Title: Baker's yeast proteome across carbon-limited and progressively nitrogen-limited chemostat cultures (1 to 178 of 356)

Saccharomyces cerevisiae was grown in steady-state chemostats at a fixed dilution rate of 0.2 per hour, in duplicate cultures for each of four conditions. One condition was carbon-limited with standard ammonium, and the three others were nitrogen-limited, with ammonium lowered step by step to give carbon-to-nitrogen ratios of 30, 50 and 115 at constant glucose. Because the growth rate is held constant, differences between conditions reflect the nutrient environment and not growth speed. Whole-cell protein levels were compared by isobaric tagging against a common reference pool.

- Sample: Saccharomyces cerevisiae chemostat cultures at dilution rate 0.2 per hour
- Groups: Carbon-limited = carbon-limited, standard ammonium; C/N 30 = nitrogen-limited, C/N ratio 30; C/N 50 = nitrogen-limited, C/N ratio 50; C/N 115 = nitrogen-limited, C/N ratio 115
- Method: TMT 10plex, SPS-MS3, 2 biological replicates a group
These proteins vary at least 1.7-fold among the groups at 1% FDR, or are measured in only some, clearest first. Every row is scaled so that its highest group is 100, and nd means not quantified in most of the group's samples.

- ADH2 (Alcohol dehydrogenase 2)  Carbon-limited = 100, C/N 30 = 1, C/N 50 = <1, C/N 115 = 1
- ACS1 (Acetyl-coenzyme A synthetase 1)  Carbon-limited = 100, C/N 30 = 2, C/N 50 = 1, C/N 115 = 1
- DAL5 (Allantoate permease)  Carbon-limited = <1, C/N 30 = 69, C/N 50 = 87, C/N 115 = 100
- JEN1 (Carboxylic acid transporter protein homolog)  Carbon-limited = 100, C/N 30 = 3, C/N 50 = <1, C/N 115 = 1
- ASP3-4 (L-asparaginase 2-4)  Carbon-limited = 1, C/N 30 = 93, C/N 50 = 100, C/N 115 = 79
- DAL1 (Allantoinase)  Carbon-limited = 2, C/N 30 = 80, C/N 50 = 100, C/N 115 = 94
- FDH1 (Formate dehydrogenase 1)  Carbon-limited = 100, C/N 30 = 2, C/N 50 = 2, C/N 115 = 2
- DAL4 (Allantoin permease)  Carbon-limited = 2, C/N 30 = 100, C/N 50 = 87, C/N 115 = 81
- TPO4 (Polyamine transporter 4)  Carbon-limited = 2, C/N 30 = 100, C/N 50 = 90, C/N 115 = 69
- YKL187C (Uncharacterized protein YKL187C)  Carbon-limited = 100, C/N 30 = 5, C/N 50 = 2, C/N 115 = 3
- PDC5 (Pyruvate decarboxylase isozyme 2)  Carbon-limited = 3, C/N 30 = 31, C/N 50 = 100, C/N 115 = 53
- FOX2 (Peroxisomal hydratase-dehydrogenase-epimerase)  Carbon-limited = 100, C/N 30 = 5, C/N 50 = 3, C/N 115 = 3
- MEP2 (Ammonium transporter MEP2)  Carbon-limited = 5, C/N 30 = 100, C/N 50 = 86, C/N 115 = 92
- GAP1 (General amino-acid permease GAP1)  Carbon-limited = 5, C/N 30 = 92, C/N 50 = 100, C/N 115 = 92
- DAL7 (Malate synthase 2)  Carbon-limited = 5, C/N 30 = 93, C/N 50 = 100, C/N 115 = 90
- CTA1 (Peroxisomal catalase A)  Carbon-limited = 100, C/N 30 = 7, C/N 50 = 4, C/N 115 = 3
- YKL069W (Free methionine-R-sulfoxide reductase)  Carbon-limited = 2, C/N 30 = 31, C/N 50 = 100, C/N 115 = 87
- CIT3 (Citrate synthase 3, mitochondrial)  Carbon-limited = 100, C/N 30 = 8, C/N 50 = 6, C/N 115 = 5
- DIP5 (Dicarboxylic amino acid permease)  Carbon-limited = 7, C/N 30 = 86, C/N 50 = 100, C/N 115 = 96
- ARO9 (Aromatic amino acid aminotransferase 2)  Carbon-limited = 100, C/N 30 = 7, C/N 50 = 7, C/N 115 = 6
- SFC1 (Succinate/fumarate mitochondrial transporter)  Carbon-limited = 100, C/N 30 = 5, C/N 50 = 6, C/N 115 = 7
- YAT2 (Carnitine O-acetyltransferase YAT2)  Carbon-limited = 100, C/N 30 = 9, C/N 50 = 5, C/N 115 = 7
- CYB2 (L-lactate dehydrogenase (cytochrome))  Carbon-limited = 100, C/N 30 = 17, C/N 50 = 11, C/N 115 = 7
- POX1 (Acyl-coenzyme A oxidase)  Carbon-limited = 100, C/N 30 = 13, C/N 50 = 7, C/N 115 = 6
- ICL1 (Isocitrate lyase)  Carbon-limited = 100, C/N 30 = 9, C/N 50 = 5, C/N 115 = 6
- ARI1 (NADPH-dependent aldehyde reductase ARI1)  Carbon-limited = 6, C/N 30 = 20, C/N 50 = 52, C/N 115 = 100
- YSP3 (Subtilisin-like protease 3)  Carbon-limited = 8, C/N 30 = 70, C/N 50 = 96, C/N 115 = 100
- PTR2 (Peptide transporter PTR2)  Carbon-limited = 7, C/N 30 = 100, C/N 50 = 71, C/N 115 = 50
- ICL2 (Mitochondrial 2-methylisocitrate lyase ICL2)  Carbon-limited = 100, C/N 30 = 10, C/N 50 = 5, C/N 115 = 5
- DUR1,2 (Urea amidolyase)  Carbon-limited = 10, C/N 30 = 62, C/N 50 = 89, C/N 115 = 100
- HXT7 (High-affinity hexose transporter HXT7)  Carbon-limited = 100, C/N 30 = 63, C/N 50 = 27, C/N 115 = 10
- YLR460C (Uncharacterized protein YLR460C)  Carbon-limited = 11, C/N 30 = 93, C/N 50 = 100, C/N 115 = 65
- VBA1 (Vacuolar basic amino acid transporter 1)  Carbon-limited = 9, C/N 30 = 91, C/N 50 = 100, C/N 115 = 97
- PUT1 (Proline dehydrogenase, mitochondrial)  Carbon-limited = 10, C/N 30 = 71, C/N 50 = 95, C/N 115 = 100
- SSA3 (Heat shock protein SSA3)  Carbon-limited = 100, C/N 30 = 5, C/N 50 = 6, C/N 115 = 8
- OPT2 (Oligopeptide transporter 2)  Carbon-limited = 6, C/N 30 = 86, C/N 50 = 100, C/N 115 = 54
- IDP2 (Isocitrate dehydrogenase [NADP] cytoplasmic)  Carbon-limited = 100, C/N 30 = 14, C/N 50 = 6, C/N 115 = 7
- CPS1 (Carboxypeptidase S)  Carbon-limited = 9, C/N 30 = 82, C/N 50 = 100, C/N 115 = 99
- DAL2 (Allantoicase)  Carbon-limited = 5, C/N 30 = 37, C/N 50 = 59, C/N 115 = 100
- NQM1 (Transaldolase NQM1)  Carbon-limited = 100, C/N 30 = 9, C/N 50 = 14, C/N 115 = 13
- PDH1 (Probable 2-methylcitrate dehydratase)  Carbon-limited = 100, C/N 30 = 29, C/N 50 = 14, C/N 115 = 10
- TNA1 (High-affinity nicotinic acid transporter)  Carbon-limited = 100, C/N 30 = 24, C/N 50 = 11, C/N 115 = 10
- FAA2 (Long-chain-fatty-acid--CoA ligase 2)  Carbon-limited = 100, C/N 30 = 19, C/N 50 = 13, C/N 115 = 12
- BAP2 (Leu/Val/Ile amino-acid permease)  Carbon-limited = 100, C/N 30 = 12, C/N 50 = 10, C/N 115 = 10
- HEF3 (Elongation factor 3B)  Carbon-limited = 100, C/N 30 = 10, C/N 50 = 11, C/N 115 = 12
- ZPS1 (Protein ZPS1)  Carbon-limited = 100, C/N 30 = 8, C/N 50 = 10, C/N 115 = 10
- SNZ1 (Pyridoxal 5'-phosphate synthase subunit SNZ1)  Carbon-limited = 100, C/N 30 = 11, C/N 50 = 13, C/N 115 = 20
- DUR3 (Urea active transporter)  Carbon-limited = 13, C/N 30 = 95, C/N 50 = 100, C/N 115 = 89
- AMD2 (Probable amidase)  Carbon-limited = 10, C/N 30 = 48, C/N 50 = 73, C/N 115 = 100
- DLD2 (D-2-hydroxyglutarate--pyruvate transhydrogenase DLD2)  Carbon-limited = 12, C/N 30 = 77, C/N 50 = 100, C/N 115 = 96
- YAT1 (Putative mitochondrial carnitine O-acetyltransferase)  Carbon-limited = 100, C/N 30 = 10, C/N 50 = 10, C/N 115 = 13
- LPX1 (Peroxisomal membrane protein LPX1)  Carbon-limited = 100, C/N 30 = 32, C/N 50 = 17, C/N 115 = 10
- TKL2 (Transketolase 2)  Carbon-limited = 100, C/N 30 = 8, C/N 50 = 12, C/N 115 = 13
- YMR090W (UPF0659 protein YMR090W)  Carbon-limited = 10, C/N 30 = 45, C/N 50 = 100, C/N 115 = 70
- MRH1 (Protein MRH1)  Carbon-limited = 11, C/N 30 = 55, C/N 50 = 100, C/N 115 = 72
- FMP45 (SUR7 family protein FMP45)  Carbon-limited = 100, C/N 30 = 10, C/N 50 = 16, C/N 115 = 20
- SPS19 (Peroxisomal 2,4-dienoyl-CoA reductase SPS19 [(3E)-enoyl-CoA-producing])  Carbon-limited = 100, C/N 30 = 20, C/N 50 = 19, C/N 115 = 18
- TY2B-LR1 (Transposon Ty2-LR1 Gag-Pol polyprotein)  Carbon-limited = 100, C/N 30 = 12, C/N 50 = 13, C/N 115 = 18
- ALD4 (Potassium-activated aldehyde dehydrogenase, mitochondrial)  Carbon-limited = 100, C/N 30 = 17, C/N 50 = 14, C/N 115 = 16
- CAT2 (Carnitine O-acetyltransferase, mitochondrial)  Carbon-limited = 100, C/N 30 = 19, C/N 50 = 15, C/N 115 = 12
- GPI2 (Phosphatidylinositol N-acetylglucosaminyltransferase GPI2 subunit)  Carbon-limited = 100, C/N 30 = 40, C/N 50 = 12, C/N 115 = 9
- TDH1 (Glyceraldehyde-3-phosphate dehydrogenase 1)  Carbon-limited = 100, C/N 30 = 19, C/N 50 = 25, C/N 115 = 15
- GPP1 (Glycerol-1-phosphate phosphohydrolase 1)  Carbon-limited = 14, C/N 30 = 32, C/N 50 = 66, C/N 115 = 100
- PET10 (Protein PET10)  Carbon-limited = 17, C/N 30 = 76, C/N 50 = 94, C/N 115 = 100
- COQ9 (Ubiquinone biosynthesis protein COQ9, mitochondrial)  Carbon-limited = 17, C/N 30 = 82, C/N 50 = 100, C/N 115 = 83
- PUT4 (Proline-specific permease)  Carbon-limited = 18, C/N 30 = 94, C/N 50 = 100, C/N 115 = 92
- PDC1 (Pyruvate decarboxylase isozyme 1)  Carbon-limited = 17, C/N 30 = 54, C/N 50 = 92, C/N 115 = 100
- OM14 (Mitochondrial outer membrane protein OM14)  Carbon-limited = 100, C/N 30 = 31, C/N 50 = 22, C/N 115 = 15
- ECM33 (Cell wall protein ECM33)  Carbon-limited = 12, C/N 30 = 58, C/N 50 = 100, C/N 115 = 73
- GND2 (6-phosphogluconate dehydrogenase, decarboxylating 2)  Carbon-limited = 100, C/N 30 = 16, C/N 50 = 30, C/N 115 = 31
- AHP1 (Peroxiredoxin AHP1)  Carbon-limited = 12, C/N 30 = 21, C/N 50 = 62, C/N 115 = 100
- PHO13 (4-nitrophenylphosphatase)  Carbon-limited = 15, C/N 30 = 61, C/N 50 = 100, C/N 115 = 93
- CTR3 (Copper transport protein CTR3)  Carbon-limited = 100, C/N 30 = 35, C/N 50 = 19, C/N 115 = 16
- YGP1 (Protein YGP1)  Carbon-limited = 100, C/N 30 = 14, C/N 50 = 25, C/N 115 = 31
- YHI9 (Uncharacterized isomerase YHI9)  Carbon-limited = 12, C/N 30 = 45, C/N 50 = 64, C/N 115 = 100
- FBP1 (Fructose-1,6-bisphosphatase)  Carbon-limited = 100, C/N 30 = 19, C/N 50 = 20, C/N 115 = 22
- HXT4 (Low-affinity glucose transporter HXT4)  Carbon-limited = 17, C/N 30 = 36, C/N 50 = 100, C/N 115 = 86
- DIC1 (Mitochondrial dicarboxylate transporter)  Carbon-limited = 100, C/N 30 = 40, C/N 50 = 33, C/N 115 = 23
- ERG1 (Squalene epoxidase ERG1)  Carbon-limited = 100, C/N 30 = 28, C/N 50 = 26, C/N 115 = 21
- INO1 (Inositol-3-phosphate synthase)  Carbon-limited = 100, C/N 30 = 46, C/N 50 = 27, C/N 115 = 16
- YRO2 (Protein YRO2)  Carbon-limited = 100, C/N 30 = 14, C/N 50 = 23, C/N 115 = 15
- PDR15 (ATP-dependent permease PDR15)  Carbon-limited = 21, C/N 30 = 100, C/N 50 = 77, C/N 115 = 40
- RPL9B (Large ribosomal subunit protein uL6B)  Carbon-limited = 15, C/N 30 = 43, C/N 50 = 73, C/N 115 = 100
- NDE2 (External NADH-ubiquinone oxidoreductase 2, mitochondrial)  Carbon-limited = 100, C/N 30 = 20, C/N 50 = 24, C/N 115 = 21
- PDC6 (Pyruvate decarboxylase isozyme 3)  Carbon-limited = 20, C/N 30 = 47, C/N 50 = 86, C/N 115 = 100
- SWP1 (Dolichyl-diphosphooligosaccharide--protein glycosyltransferase subunit SWP1)  Carbon-limited = 18, C/N 30 = 60, C/N 50 = 94, C/N 115 = 100
- MSY1 (Tyrosine--tRNA ligase, mitochondrial)  Carbon-limited = 100, C/N 30 = 48, C/N 50 = 32, C/N 115 = 24
- CDC19 (Pyruvate kinase 1)  Carbon-limited = 19, C/N 30 = 44, C/N 50 = 80, C/N 115 = 100
- HXT2 (High-affinity glucose transporter HXT2)  Carbon-limited = 100, C/N 30 = 39, C/N 50 = 31, C/N 115 = 21
- CCM1 (Mitochondrial 15S rRNA processing factor CCM1)  Carbon-limited = 100, C/N 30 = 54, C/N 50 = 33, C/N 115 = 28
- YLR126C (Putative glutamine amidotransferase YLR126C)  Carbon-limited = 22, C/N 30 = 64, C/N 50 = 93, C/N 115 = 100
- HXT3 (Low-affinity glucose transporter HXT3)  Carbon-limited = 25, C/N 30 = 22, C/N 50 = 61, C/N 115 = 100
- COX5B (Cytochrome c oxidase subunit 5B, mitochondrial)  Carbon-limited = 22, C/N 30 = 64, C/N 50 = 100, C/N 115 = 91
- YIR042C (Uncharacterized protein YIR042C)  Carbon-limited = 20, C/N 30 = 63, C/N 50 = 77, C/N 115 = 100
- YMR226C (NADP-dependent 3-hydroxy acid dehydrogenase)  Carbon-limited = 22, C/N 30 = 70, C/N 50 = 100, C/N 115 = 91
- AIM45 (Probable electron transfer flavoprotein subunit alpha, mitochondrial)  Carbon-limited = 16, C/N 30 = 40, C/N 50 = 80, C/N 115 = 100
- BMH2 (Protein BMH2)  Carbon-limited = 18, C/N 30 = 44, C/N 50 = 74, C/N 115 = 100
- ADH5 (Alcohol dehydrogenase 5)  Carbon-limited = 100, C/N 30 = 27, C/N 50 = 25, C/N 115 = 26
- YNL108C (Uncharacterized protein YNL108C)  Carbon-limited = 100, C/N 30 = 40, C/N 50 = 21, C/N 115 = 17
- LAP3 (Cysteine proteinase 1, mitochondrial)  Carbon-limited = 100, C/N 30 = 46, C/N 50 = 29, C/N 115 = 23
- RSF2 (Respiration factor 2)  Carbon-limited = 21, C/N 30 = 100, C/N 50 = 92, C/N 115 = 49
- ZRT1 (Zinc-regulated transporter 1)  Carbon-limited = 100, C/N 30 = 40, C/N 50 = 26, C/N 115 = 23
- AVT4 (Vacuolar amino acid transporter 4)  Carbon-limited = 26, C/N 30 = 95, C/N 50 = 100, C/N 115 = 90
- VMA1 (V-type proton ATPase catalytic subunit A)  Carbon-limited = 27, C/N 30 = 74, C/N 50 = 95, C/N 115 = 100
- BIO2 (Biotin synthase, mitochondrial)  Carbon-limited = 100, C/N 30 = 55, C/N 50 = 34, C/N 115 = 25
- MSD1 (Aspartate--tRNA ligase, mitochondrial)  Carbon-limited = 100, C/N 30 = 50, C/N 50 = 31, C/N 115 = 26
- MRX3 (MIOREX complex component 3)  Carbon-limited = 24, C/N 30 = 61, C/N 50 = 100, C/N 115 = 96
- RPO26 (DNA-directed RNA polymerases I, II, and III subunit RPABC2)  Carbon-limited = 20, C/N 30 = 61, C/N 50 = 100, C/N 115 = 96
- LYP1 (Lysine-specific permease)  Carbon-limited = 100, C/N 30 = 37, C/N 50 = 28, C/N 115 = 27
- ZTA1 (Probable quinone oxidoreductase)  Carbon-limited = 100, C/N 30 = 29, C/N 50 = 29, C/N 115 = 27
- HSP26 (Heat shock protein 26)  Carbon-limited = 100, C/N 30 = 20, C/N 50 = 18, C/N 115 = 22
- ACH1 (Acetyl-CoA hydrolase)  Carbon-limited = 100, C/N 30 = 33, C/N 50 = 20, C/N 115 = 20
- LCB3 (Dihydrosphingosine 1-phosphate phosphatase LCB3)  Carbon-limited = 23, C/N 30 = 65, C/N 50 = 98, C/N 115 = 100
- ECI1 (3,2-trans-enoyl-CoA isomerase)  Carbon-limited = 100, C/N 30 = 33, C/N 50 = 26, C/N 115 = 27
- SDH3 (Succinate dehydrogenase [ubiquinone] cytochrome b subunit, mitochondrial)  Carbon-limited = 100, C/N 30 = 62, C/N 50 = 35, C/N 115 = 24
- SUC2 (Invertase 2)  Carbon-limited = 100, C/N 30 = 22, C/N 50 = 18, C/N 115 = 26
- COX11 (Cytochrome c oxidase assembly protein COX11, mitochondrial)  Carbon-limited = 100, C/N 30 = 58, C/N 50 = 37, C/N 115 = 31
- EMP24 (Endosomal protein P24B)  Carbon-limited = 21, C/N 30 = 51, C/N 50 = 96, C/N 115 = 100
- FUM1 (Fumarate hydratase, mitochondrial)  Carbon-limited = 100, C/N 30 = 57, C/N 50 = 37, C/N 115 = 27
- PRM4 (Pheromone-regulated membrane protein 4)  Carbon-limited = 100, C/N 30 = 34, C/N 50 = 26, C/N 115 = 30
- BNA4 (Kynurenine 3-monooxygenase)  Carbon-limited = 100, C/N 30 = 37, C/N 50 = 32, C/N 115 = 27
- PDB1 (Pyruvate dehydrogenase E1 component subunit beta, mitochondrial)  Carbon-limited = 21, C/N 30 = 39, C/N 50 = 78, C/N 115 = 100
- MNN1 (Alpha-1,3-mannosyltransferase MNN1)  Carbon-limited = 28, C/N 30 = 100, C/N 50 = 93, C/N 115 = 75
- YEH1 (Sterol esterase 1)  Carbon-limited = 31, C/N 30 = 80, C/N 50 = 94, C/N 115 = 100
- ERG10 (Acetyl-CoA acetyltransferase)  Carbon-limited = 23, C/N 30 = 38, C/N 50 = 95, C/N 115 = 100
- MAL32 (Alpha-glucosidase MAL32)  Carbon-limited = 100, C/N 30 = 61, C/N 50 = 37, C/N 115 = 28
- EXG1 (Glucan 1,3-beta-glucosidase I/II)  Carbon-limited = 25, C/N 30 = 61, C/N 50 = 100, C/N 115 = 77
- SSO1 (Protein SSO1)  Carbon-limited = 21, C/N 30 = 52, C/N 50 = 90, C/N 115 = 100
- PAN5 (2-dehydropantoate 2-reductase)  Carbon-limited = 27, C/N 30 = 60, C/N 50 = 82, C/N 115 = 100
- RPS9A (Small ribosomal subunit protein uS4A)  Carbon-limited = 21, C/N 30 = 55, C/N 50 = 80, C/N 115 = 100
- OSH6 (Oxysterol-binding protein homolog 6)  Carbon-limited = 27, C/N 30 = 54, C/N 50 = 91, C/N 115 = 100
- NAM9 (Small ribosomal subunit protein uS4m)  Carbon-limited = 100, C/N 30 = 58, C/N 50 = 41, C/N 115 = 33
- ECM19 (Protein ECM19)  Carbon-limited = 100, C/N 30 = 54, C/N 50 = 38, C/N 115 = 28
- HXK1 (Hexokinase-1)  Carbon-limited = 100, C/N 30 = 64, C/N 50 = 48, C/N 115 = 27
- YOR283W (Broad-specificity phosphatase YOR283W)  Carbon-limited = 27, C/N 30 = 59, C/N 50 = 97, C/N 115 = 100
- RNT1 (Ribonuclease 3)  Carbon-limited = 100, C/N 30 = 39, C/N 50 = 35, C/N 115 = 28
- CAR2 (Ornithine aminotransferase)  Carbon-limited = 100, C/N 30 = 56, C/N 50 = 44, C/N 115 = 31
- IDP3 (Isocitrate dehydrogenase [NADP])  Carbon-limited = 100, C/N 30 = 28, C/N 50 = 24, C/N 115 = 32
- IBA57 (Iron-sulfur cluster assembly factor IBA57, mitochondrial)  Carbon-limited = 100, C/N 30 = 53, C/N 50 = 40, C/N 115 = 35
- RHO2 (GTP-binding protein RHO2)  Carbon-limited = 29, C/N 30 = 54, C/N 50 = 82, C/N 115 = 100
- GUT2 (Glycerol-3-phosphate dehydrogenase, mitochondrial)  Carbon-limited = 100, C/N 30 = 39, C/N 50 = 31, C/N 115 = 28
- RNR2 (Ribonucleoside-diphosphate reductase small chain 1)  Carbon-limited = 32, C/N 30 = 76, C/N 50 = 100, C/N 115 = 94
- DYN2 (Dynein light chain 1, cytoplasmic)  Carbon-limited = 31, C/N 30 = 69, C/N 50 = 100, C/N 115 = 91
- GLN1 (Glutamine synthetase)  Carbon-limited = 32, C/N 30 = 68, C/N 50 = 81, C/N 115 = 100
- MRPL22 (Large ribosomal subunit protein uL22m)  Carbon-limited = 100, C/N 30 = 61, C/N 50 = 38, C/N 115 = 35
- ARO8 (Aromatic/aminoadipate aminotransferase 1)  Carbon-limited = 37, C/N 30 = 82, C/N 50 = 100, C/N 115 = 87
- YLR001C (FAS1 domain-containing protein YLR001C)  Carbon-limited = 31, C/N 30 = 65, C/N 50 = 100, C/N 115 = 90
- PHD1 (Putative transcription factor PHD1)  Carbon-limited = 32, C/N 30 = 92, C/N 50 = 87, C/N 115 = 100
- RPO41 (DNA-directed RNA polymerase, mitochondrial)  Carbon-limited = 100, C/N 30 = 63, C/N 50 = 42, C/N 115 = 33
- RAD53 (Serine/threonine-protein kinase RAD53)  Carbon-limited = 32, C/N 30 = 68, C/N 50 = 93, C/N 115 = 100
- PAA1 (Polyamine N-acetyltransferase 1)  Carbon-limited = 24, C/N 30 = 55, C/N 50 = 100, C/N 115 = 97
- TDH3 (Glyceraldehyde-3-phosphate dehydrogenase 3)  Carbon-limited = 25, C/N 30 = 49, C/N 50 = 98, C/N 115 = 100
- MDM38 (Mitochondrial distribution and morphology protein 38)  Carbon-limited = 100, C/N 30 = 54, C/N 50 = 40, C/N 115 = 35
- PRE5 (Proteasome subunit alpha type-6)  Carbon-limited = 33, C/N 30 = 59, C/N 50 = 80, C/N 115 = 100
- CKS1 (Cyclin-dependent kinases regulatory subunit)  Carbon-limited = 26, C/N 30 = 47, C/N 50 = 83, C/N 115 = 100
- AIM39 (Altered inheritance of mitochondria protein 39, mitochondrial)  Carbon-limited = 100, C/N 30 = 55, C/N 50 = 40, C/N 115 = 35
- GLO4 (Hydroxyacylglutathione hydrolase, mitochondrial)  Carbon-limited = 24, C/N 30 = 67, C/N 50 = 87, C/N 115 = 100
- YKT6 (Synaptobrevin homolog YKT6)  Carbon-limited = 27, C/N 30 = 58, C/N 50 = 98, C/N 115 = 100
- PDR12 (ATP-dependent permease PDR12)  Carbon-limited = 93, C/N 30 = 100, C/N 50 = 65, C/N 115 = 28
- RPE1 (Ribulose-phosphate 3-epimerase)  Carbon-limited = 28, C/N 30 = 55, C/N 50 = 84, C/N 115 = 100
- VSB1 (Vacuolar basic amino acid transporter VSB1)  Carbon-limited = 31, C/N 30 = 100, C/N 50 = 89, C/N 115 = 79
- MSC6 (Meiotic sister-chromatid recombination protein 6, mitochondrial)  Carbon-limited = 100, C/N 30 = 61, C/N 50 = 41, C/N 115 = 29
- IMA4 (Oligo-1,6-glucosidase IMA4)  Carbon-limited = 100, C/N 30 = 62, C/N 50 = 42, C/N 115 = 29
- ERG20 (Farnesyl pyrophosphate synthase)  Carbon-limited = 28, C/N 30 = 64, C/N 50 = 100, C/N 115 = 82
- PIS1 (CDP-diacylglycerol--inositol 3-phosphatidyltransferase)  Carbon-limited = 30, C/N 30 = 64, C/N 50 = 87, C/N 115 = 100
- ADR1 (Regulatory protein ADR1)  Carbon-limited = 100, C/N 30 = 55, C/N 50 = 34, C/N 115 = 35
- PKC1 (Protein kinase C-like 1)  Carbon-limited = 33, C/N 30 = 62, C/N 50 = 85, C/N 115 = 100
- PEX11 (Peroxisomal membrane protein PMP27)  Carbon-limited = 100, C/N 30 = 46, C/N 50 = 38, C/N 115 = 36
- BNA2 (Indoleamine 2,3-dioxygenase)  Carbon-limited = 100, C/N 30 = 32, C/N 50 = 35, C/N 115 = 30
- VPH1 (V-type proton ATPase subunit a, vacuolar isoform)  Carbon-limited = 37, C/N 30 = 81, C/N 50 = 96, C/N 115 = 100
- MXR1 (Peptide methionine sulfoxide reductase)  Carbon-limited = 30, C/N 30 = 50, C/N 50 = 100, C/N 115 = 96
- AAH1 (Adenine deaminase)  Carbon-limited = 34, C/N 30 = 93, C/N 50 = 100, C/N 115 = 90
- PCS60 (Oxalate--CoA ligase)  Carbon-limited = 100, C/N 30 = 32, C/N 50 = 32, C/N 115 = 35
- NGK1 (N-acetylglucosamine kinase)  Carbon-limited = 30, C/N 30 = 72, C/N 50 = 100, C/N 115 = 91
- SAH1 (Adenosylhomocysteinase)  Carbon-limited = 100, C/N 30 = 41, C/N 50 = 38, C/N 115 = 39
- MRPS17 (Small ribosomal subunit protein uS17m)  Carbon-limited = 100, C/N 30 = 72, C/N 50 = 58, C/N 115 = 33
- TOS7 (Uncharacterized membrane protein TOS7)  Carbon-limited = 31, C/N 30 = 100, C/N 50 = 84, C/N 115 = 79
- YRB2 (Ran-specific GTPase-activating protein 2)  Carbon-limited = 28, C/N 30 = 54, C/N 50 = 94, C/N 115 = 100

Proteins normally repressed by glucose are highest under carbon limitation, where residual glucose is very low. These include alcohol dehydrogenase 2 (ADH2), acetyl-CoA synthetase 1 (ACS1), the lactate transporter JEN1, isocitrate lyase (ICL1) and the peroxisomal beta-oxidation enzymes FOX2 and POX1. The nitrogen-limited cultures instead raise targets of nitrogen catabolite repression, such as the allantoin pathway (DAL1, DAL4, DAL5, DAL7), urea amidolyase and the permeases GAP1, MEP2 and DIP5, along with the pyruvate decarboxylases PDC1 and PDC5.